# Human A375 melanoma cells and Hs68 dermal fibroblasts with and without melanoma-conditioned medium (rows 1–230 of 690)

A375 melanoma cells and Hs68 normal dermal fibroblasts were cultured for 24 h either in plain medium or with 20% conditioned medium collected from serum-free A375 cultures. This medium carries the soluble factors that melanoma cells release, and it models how tumour cells signal to surrounding stroma and to each other. Whole-cell lysates were analysed by label-free proteomics.

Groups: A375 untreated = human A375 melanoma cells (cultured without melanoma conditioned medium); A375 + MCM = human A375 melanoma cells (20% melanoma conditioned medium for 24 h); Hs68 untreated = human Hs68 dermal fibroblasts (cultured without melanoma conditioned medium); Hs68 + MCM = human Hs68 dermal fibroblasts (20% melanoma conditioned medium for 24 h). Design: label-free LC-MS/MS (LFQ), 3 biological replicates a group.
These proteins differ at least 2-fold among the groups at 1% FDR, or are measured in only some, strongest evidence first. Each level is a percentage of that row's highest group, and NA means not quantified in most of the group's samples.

gene	name	A375 untreated	A375 + MCM	Hs68 untreated	Hs68 + MCM
FLNC	Filamin-C	<1	<1	100	73
FHL1	Four and a half LIM domains protein 1	NA	<1	100	79
ALDH1A1	Aldehyde dehydrogenase 1A1	NA	<1	100	54
PLOD2	Procollagen-lysine,2-oxoglutarate 5-dioxygenase 2	<1	<1	24	100
TPM1	Tropomyosin alpha-1 chain	<1	<1	99	100
TGFBI	Transforming growth factor-beta-induced protein ig-h3	<1	<1	59	100
RPS4X	Small ribosomal subunit protein eS4, X isoform	100	76	3	19
PARP1	Poly [ADP-ribose] polymerase 1	100	92	2	1
HNRNPU	Heterogeneous nuclear ribonucleoprotein U	100	90	1	2
CSRP1	Cysteine and glycine-rich protein 1	5	5	100	88
CSRP2	Cysteine and glycine-rich protein 2	3	3	100	64
HSP90AB1	Heat shock protein HSP 90-beta	100	96	4	16
CALD1	Caldesmon	5	5	100	84
COL12A1	Collagen alpha-1(XII) chain	<1	1	100	64
HMGB1/HMGB1P1	High mobility group protein B1	92	100	NA	<1
TGM2	Protein-glutamine gamma-glutamyltransferase 2	5	6	100	92
ANXA6	Annexin A6	5	5	60	100
CAVIN1	Caveolae-associated protein 1	2	2	85	100
MARCKS	Myristoylated alanine-rich C-kinase substrate	4	6	100	63
MYH9	Myosin-9	8	8	100	97
RPS18	Small ribosomal subunit protein uS13	98	100	4	21
MT2A/MT1X/MT1G	Metallothionein-2	3	4	100	89
CBX3	Chromobox protein homolog 3	100	88	6	10
RPS16	Small ribosomal subunit protein uS9	100	91	5	22
RPL27	Large ribosomal subunit protein eL27	100	94	4	14
RPS3A	Small ribosomal subunit protein eS1	96	100	4	17
FHL2	Four and a half LIM domains protein 2	3	4	100	57
PTMA	Prothymosin alpha	100	72	2	2
VCL	Vinculin	8	7	100	84
KHSRP	Far upstream element-binding protein 2	100	99	3	3
CYB5R3	NADH-cytochrome b5 reductase 3	4	4	100	31
CFL2	Cofilin-2	4	4	100	84
COL6A1	Collagen alpha-1(VI) chain	4	3	41	100
HDGF	Hepatoma-derived growth factor	100	87	NA	3
FLNA	Filamin-A	10	10	100	83
MYL12A/MYL12B	Myosin regulatory light chain 12A	10	8	80	100
UBA2	SUMO-activating enzyme subunit 2	100	78	4	11
PRKCSH	Glucosidase 2 subunit beta	100	96	8	26
PDLIM7	PDZ and LIM domain protein 7	10	4	94	100
HNRNPK	Heterogeneous nuclear ribonucleoprotein K	100	99	8	17
RPS9	Small ribosomal subunit protein uS4	93	100	5	19
RPS2	Small ribosomal subunit protein uS5	100	82	5	23
PDLIM1	PDZ and LIM domain protein 1	4	5	100	64
RPS3	Small ribosomal subunit protein uS3	100	88	6	22
RPS8	Small ribosomal subunit protein eS8	100	95	4	23
EIF3E	Eukaryotic translation initiation factor 3 subunit E	100	85	7	13
HSP90AA1	Heat shock protein HSP 90-alpha	100	92	4	35
CPPED1	Serine/threonine-protein phosphatase CPPED1	6	6	100	97
NPM1	Nucleophosmin	100	61	NA	3
MVP	Major vault protein	12	11	88	100
RRBP1	Ribosome-binding protein 1	3	1	80	100
TUBB3	Tubulin beta-3 chain	90	100	5	13
RPL7A	Large ribosomal subunit protein eL8	100	91	6	17
RPS5	Small ribosomal subunit protein uS7	100	98	7	24
RPL10	Large ribosomal subunit protein uL16	93	100	7	22
CALR	Calreticulin	98	100	7	34
CTSB	Cathepsin B	4	4	85	100
ILF2	Interleukin enhancer-binding factor 2	100	85	NA	5
RPS20	Small ribosomal subunit protein uS10	100	94	7	16
RPL36A	Large ribosomal subunit protein eL42	83	100	6	12
RPS26/RPS26P11	Small ribosomal subunit protein eS26	95	100	NA	5
DDX5	Probable ATP-dependent RNA helicase DDX5	100	69	5	6
PDIA4	Protein disulfide-isomerase A4	97	100	4	10
FERMT2	Fermitin family homolog 2	8	7	100	66
RPS17	Small ribosomal subunit protein eS17	92	100	5	18
COL6A3	Collagen alpha-3(VI) chain	6	NA	65	100
TMSB4X	Thymosin beta-4	2	2	95	100
HNRNPM	Heterogeneous nuclear ribonucleoprotein M	100	84	NA	4
TXNRD1	Thioredoxin reductase 1, cytoplasmic	14	11	100	100
RPL18A	Large ribosomal subunit protein eL20	92	100	9	25
NEK7	Serine/threonine-protein kinase Nek7	7	7	99	100
DCPS	m7GpppX diphosphatase	100	76	6	7
IMPDH2	Inosine-5'-monophosphate dehydrogenase 2	100	91	7	12
RPL9	Large ribosomal subunit protein uL6	100	98	9	23
FKBP9	Peptidyl-prolyl cis-trans isomerase FKBP9	5	5	100	60
HSP90B1	Endoplasmin	95	100	10	40
RPLP0/RPLP0P6	Large ribosomal subunit protein uL10	97	100	9	22
ANXA2/ANXA2P2	Annexin A2	14	14	100	99
COMT	Catechol O-methyltransferase	8	7	64	100
LMCD1	LIM and cysteine-rich domains protein 1	2	2	86	100
NACA	Nascent polypeptide-associated complex subunit alpha	100	86	NA	6
RPS13	Small ribosomal subunit protein uS15	100	89	8	28
LASP1	LIM and SH3 domain protein 1	11	14	100	72
EIF3A	Eukaryotic translation initiation factor 3 subunit A	98	100	4	27
RPL3	Large ribosomal subunit protein uL3	100	96	10	25
LPP	Lipoma-preferred partner	10	8	100	96
LGALS1	Galectin-1	14	15	100	89
PYGB	Glycogen phosphorylase, brain form	95	100	15	13
RPL14	Large ribosomal subunit protein eL14	100	82	11	28
MAP1B	Microtubule-associated protein 1B	5	7	16	100
HUWE1	E3 ubiquitin-protein ligase HUWE1	100	77	8	20
DHX9	ATP-dependent RNA helicase A	100	83	NA	6
MYL6	Myosin light polypeptide 6	14	14	96	100
ITGB1	Integrin beta-1	7	8	78	100
HNRNPF	Heterogeneous nuclear ribonucleoprotein F	100	94	6	14
RPL11	Large ribosomal subunit protein uL5	77	100	7	12
RPS10	Small ribosomal subunit protein eS10	100	82	11	34
RPL7	Large ribosomal subunit protein uL30	100	88	7	17
RPL4	Large ribosomal subunit protein uL4	100	95	9	22
EIF4B	Eukaryotic translation initiation factor 4B	88	100	9	10
TUBB4B	Tubulin beta-4B chain	100	97	11	27
SERBP1	SERPINE1 mRNA-binding protein 1	90	100	10	16
RPL19	Large ribosomal subunit protein eL19	98	100	9	17
UPF1	Regulator of nonsense transcripts 1	100	88	11	26
RPL12	Large ribosomal subunit protein uL11	100	97	12	26
GSTM3	Glutathione S-transferase Mu 3	13	15	100	68
RPL30	Large ribosomal subunit protein eL30	97	100	10	24
TPM4	Tropomyosin alpha-4 chain	14	17	100	93
DDX3X/DDX3Y	ATP-dependent RNA helicase DDX3X	79	100	5	10
SERPINH1	Serpin H1	19	17	74	100
MCM6	DNA replication licensing factor MCM6	100	84	NA	11
RPS15A	Small ribosomal subunit protein uS8	100	70	6	21
RPL28	Large ribosomal subunit protein eL28	66	100	10	19
TUBA1B/TUBA4A	Tubulin alpha-1B chain	100	100	14	37
ACTN1	Alpha-actinin-1	19	19	100	99
ATP6V1H	V-type proton ATPase subunit H	7	8	100	53
RPS19	Small ribosomal subunit protein eS19	81	100	11	27
RPLP2	Large ribosomal subunit protein P2	100	92	10	23
RPL26	Large ribosomal subunit protein uL24	83	100	12	19
RPL13A	Large ribosomal subunit protein uL13	100	63	6	13
CNN2	Calponin-2	4	4	100	57
RPS7	Small ribosomal subunit protein eS7	100	98	11	22
RPL24	Large ribosomal subunit protein eL24	100	96	12	26
PEA15	Astrocytic phosphoprotein PEA-15	14	11	74	100
NAGK	N-acetyl-D-glucosamine kinase	10	10	80	100
PDLIM5	PDZ and LIM domain protein 5	14	12	92	100
RPL15	Large ribosomal subunit protein eL15	91	100	11	35
VCP	Transitional endoplasmic reticulum ATPase	99	100	16	54
P4HA2	Prolyl 4-hydroxylase subunit alpha-2	6	5	56	100
PABPC4	Polyadenylate-binding protein 4	100	94	7	18
CDC37	Hsp90 co-chaperone Cdc37	100	96	16	36
FLNB	Filamin-B	20	21	96	100
RPS14	Small ribosomal subunit protein uS11	96	100	8	11
EIF3I	Eukaryotic translation initiation factor 3 subunit I	87	100	11	21
HERC4	Probable E3 ubiquitin-protein ligase HERC4	9	NA	55	100
RPL6	Large ribosomal subunit protein eL6	97	100	12	26
NNMT	Nicotinamide N-methyltransferase	13	14	100	95
RPL27A	Large ribosomal subunit protein uL15	59	100	9	12
PHPT1	14 kDa phosphohistidine phosphatase	13	13	100	88
GALE	UDP-glucose 4-epimerase	87	100	10	9
RPS12	Small ribosomal subunit protein eS12	100	97	12	33
PDIA6	Protein disulfide-isomerase A6	100	95	13	34
ETF1	Eukaryotic peptide chain release factor subunit 1	100	86	NA	12
RSU1	Ras suppressor protein 1	14	13	100	68
HNRNPH1	Heterogeneous nuclear ribonucleoprotein H	86	100	16	20
EIF2S3/EIF2S3B	Eukaryotic translation initiation factor 2 subunit 3	95	100	11	21
COPB1	Coatomer subunit beta	100	91	8	75
NAP1L1	Nucleosome assembly protein 1-like 1	100	100	NA	8
SEC23A	Protein transport protein Sec23A	18	20	90	100
ILF3	Interleukin enhancer-binding factor 3	100	94	NA	9
P4HA1	Prolyl 4-hydroxylase subunit alpha-1	18	20	82	100
FKBP10	Peptidyl-prolyl cis-trans isomerase FKBP10	22	20	95	100
MTAP	S-methyl-5'-thioadenosine phosphorylase	100	99	18	20
RPS27	Small ribosomal subunit protein eS27	98	100	15	17
RCN3	Reticulocalbin-3	5	7	41	100
ZYX	Zyxin	20	21	100	80
SFPQ	Splicing factor, proline- and glutamine-rich	98	100	19	12
ANXA5	Annexin A5	21	20	100	88
DHX15	ATP-dependent RNA helicase DHX15	100	88	26	16
BLVRB	Flavin reductase (NADPH)	16	15	100	96
PLIN3	Perilipin-3	20	19	100	99
RPS23	Small ribosomal subunit protein uS12	70	100	NA	12
RPL5	Large ribosomal subunit protein uL18	93	100	10	25
PTMS	Parathymosin	73	100	NA	3
WDR1	WD repeat-containing protein 1	22	20	86	100
PABPC1	Polyadenylate-binding protein 1	100	97	15	31
MYDGF	Myeloid-derived growth factor	16	18	70	100
ATP6V1E1	V-type proton ATPase subunit E 1	15	15	100	75
SERPINE2	Glia-derived nexin	100	92	12	57
RPL18	Large ribosomal subunit protein eL18	91	100	10	20
PRDX6	Peroxiredoxin-6	21	20	100	95
REXO2	Oligoribonuclease, mitochondrial	16	16	100	75
TUBB	Tubulin beta chain	100	79	15	36
RPL10A	Large ribosomal subunit protein uL1	92	100	10	15
CLIC4	Chloride intracellular channel protein 4	24	24	100	100
TNC	Tenascin	15	16	39	100
RPS6KA3	Ribosomal protein S6 kinase alpha-3	97	100	21	17
SH3BGRL	Adapter SH3BGRL	15	14	100	77
ACTG1	Actin, cytoplasmic 2	24	26	100	89
RPS21	Small ribosomal subunit protein eS21	91	100	15	23
ARPC5	Actin-related protein 2/3 complex subunit 5	19	17	100	50
EZR	Ezrin	16	19	100	82
RPL37A	Large ribosomal subunit protein eL43	100	83	NA	15
LGALS3	Galectin-3	25	16	89	100
RO60	RNA-binding protein RO60	100	92	14	23
BUB3	Mitotic checkpoint protein BUB3	90	100	16	26
CACYBP	Calcyclin-binding protein	100	94	21	20
RBBP7	Histone-binding protein RBBP7	89	100	NA	7
UBQLN1	Ubiquilin-1	100	97	17	25
CNPY2	Protein canopy homolog 2	100	79	16	18
KARS1	Lysine--tRNA ligase	100	92	18	30
HSPA2	Heat shock-related 70 kDa protein 2	NA	11	100	79
ILK	Scaffold protein ILK	20	17	88	100
PDAP1	28 kDa heat- and acid-stable phosphoprotein	100	91	NA	17
SRP14	Signal recognition particle 14 kDa protein	100	46	NA	14
UCHL3	Ubiquitin carboxyl-terminal hydrolase isozyme L3	18	22	89	100
PLS3	Plastin-3	27	26	100	92
CUTA	Protein CutA	16	11	85	100
CNDP2	Cytosolic non-specific dipeptidase	24	20	88	100
TLN1	Talin-1	28	28	100	96
SFRP1	Secreted frizzled-related protein 1	36	16	15	100
TRIM28	Transcription intermediary factor 1-beta	100	88	20	27
SSB	Lupus La protein	100	88	17	26
MSN	Moesin	25	26	92	100
ANXA4	Annexin A4	21	22	99	100
FKBP4	Peptidyl-prolyl cis-trans isomerase FKBP4	94	100	22	26
COPG1	Coatomer subunit gamma-1	98	100	15	56
U2AF2	Splicing factor U2AF 65 kDa subunit	100	54	11	14
RPL21	Large ribosomal subunit protein eL21	100	79	NA	17
OPTN	Optineurin	16	23	67	100
EIF3H	Eukaryotic translation initiation factor 3 subunit H	90	100	25	20
PDCD5	Programmed cell death protein 5	83	100	NA	15
EEA1	Early endosome antigen 1	22	27	100	67
EIF2S1	Eukaryotic translation initiation factor 2 subunit 1	100	94	12	33
CAMK2D	Calcium/calmodulin-dependent protein kinase type II subunit delta	24	22	100	73
ACTR3	Actin-related protein 3	27	24	100	92
HNRNPA1/HNRNPA1L2	Heterogeneous nuclear ribonucleoprotein A1	93	100	24	20
G3BP1	Ras GTPase-activating protein-binding protein 1	100	95	12	19
RPL17	Large ribosomal subunit protein uL22	100	94	12	27
ASPH	Aspartyl/asparaginyl beta-hydroxylase	13	12	81	100
YBX1	Y-box-binding protein 1	85	100	23	44
RPL32	Large ribosomal subunit protein eL32	100	98	NA	21
HSPB1	Heat shock protein beta-1	23	22	100	91
BTF3	Transcription factor BTF3	100	45	NA	8
ST13/ST13P4/ST13P5	Hsc70-interacting protein	100	72	16	33
COPA	Coatomer subunit alpha	100	100	15	54
TES	Testin	19	20	88	100
GANAB	Neutral alpha-glucosidase AB	99	100	26	45
RPL13	Large ribosomal subunit protein eL13	98	100	11	20
SARS1	Serine--tRNA ligase, cytoplasmic	24	24	84	100

Contractile, adhesion and matrix proteins such as FLNC, FHL1, CALD1, COL12A1 and TGFBI are highest in the fibroblasts. Ribosomal proteins, PARP1 and HNRNPU dominate the melanoma cells. Within the fibroblasts, melanoma-conditioned medium raises most ribosomal proteins (RPS4X, RPS16, RPS24) and the collagen-modifying enzyme PLOD2. The three replicates per group are repeat cultures of a single cell line, not samples from separate individuals.